Polar metabolites in mouse cecal tissue after ampicillin, with or without tributyrin gavage

Female C57BL/6J mice drank sweetened water with or without ampicillin for a week, which depletes the gut microbes that ferment fibre into short-chain fatty acids such as butyrate and propionate. On the last day, antibiotic-treated mice were gavaged with either tributyrin, a triglyceride that releases butyrate, or a glycerol mock, and cecal tissue was collected six hours later after feces were removed. Polar metabolites were measured by targeted HILIC LC-MS. Butyrate, once converted to butyryl-CoA, supplies the acyl group for histone butyrylation, and it is oxidised by colonocytes through butyryl-CoA and butyrylcarnitine.

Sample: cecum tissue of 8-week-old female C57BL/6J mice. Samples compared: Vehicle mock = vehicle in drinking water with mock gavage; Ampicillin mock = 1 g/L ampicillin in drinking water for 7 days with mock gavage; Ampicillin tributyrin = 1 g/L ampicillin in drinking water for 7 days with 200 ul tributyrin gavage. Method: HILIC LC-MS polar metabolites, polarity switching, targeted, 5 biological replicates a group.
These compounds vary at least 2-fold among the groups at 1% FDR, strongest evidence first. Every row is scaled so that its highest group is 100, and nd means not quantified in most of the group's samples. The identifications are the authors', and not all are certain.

| Molecule | Vehicle mock | Ampicillin mock | Ampicillin tributyrin |
| --- | --- | --- | --- |
| Butyryl-CoA | 56 | <1 | 100 |
| N-Acetylornithine | 100 | 7 | 6 |
| Isoleucine | 25 | 76 | 100 |
| S-Adenosylhomocysteine | 100 | 11 | 10 |
| Phosphocreatine | 11 | 100 | 82 |
| Butyrylcarnitine | 100 | 7 | 82 |
| N-Acetylglutamic acid | 100 | 28 | 26 |
| 2-Oxoadipic acid | 12 | 32 | 100 |
| Methionine | 35 | 79 | 100 |
| dAMP | 100 | 36 | 16 |
| AMP | 100 | 33 | 35 |
| Glucose | 28 | 80 | 100 |
| Creatinine | 40 | 100 | 85 |
| 2'-Deoxycytidine | 24 | 95 | 100 |
| Leucine | 39 | 76 | 100 |
| Tyrosine | 33 | 63 | 100 |
| CAR 3:0 | 100 | 35 | 35 |
| Valine | 41 | 77 | 100 |
| Coenzyme A | 24 | 64 | 100 |
| UMP | 100 | 36 | 27 |
| Inosine | 100 | 45 | 49 |
| Adenosine | 100 | 46 | 29 |
| Tryptophan | 38 | 72 | 100 |
| Glutathione | 28 | 92 | 100 |
| Serine | 37 | 100 | 95 |
| N-Acetylphenylalanine | 55 | 28 | 100 |
| 2'-Deoxyuridine | 30 | 57 | 100 |
| N-Acetylmethionine | 35 | 55 | 100 |
| Uridine | 100 | 41 | 41 |
| Phenylalanine | 44 | 75 | 100 |
| Aspartic acid | 100 | 54 | 46 |
| GMP | 100 | 53 | 47 |
| Ribulose 5-phosphate | 100 | 49 | 50 |

Butyryl-CoA and butyrylcarnitine drop sharply with ampicillin and return with tributyrin, while propionylcarnitine (CAR 3:0) stays low in both antibiotic groups, which fits tributyrin supplying butyrate but not propionate. Free amino acids such as isoleucine, leucine, valine, methionine and tryptophan, as well as glucose, are higher in antibiotic-treated cecum, consistent with less consumption of these nutrients by the depleted microbiota. Although feces were removed, the tissue may still carry some luminal material.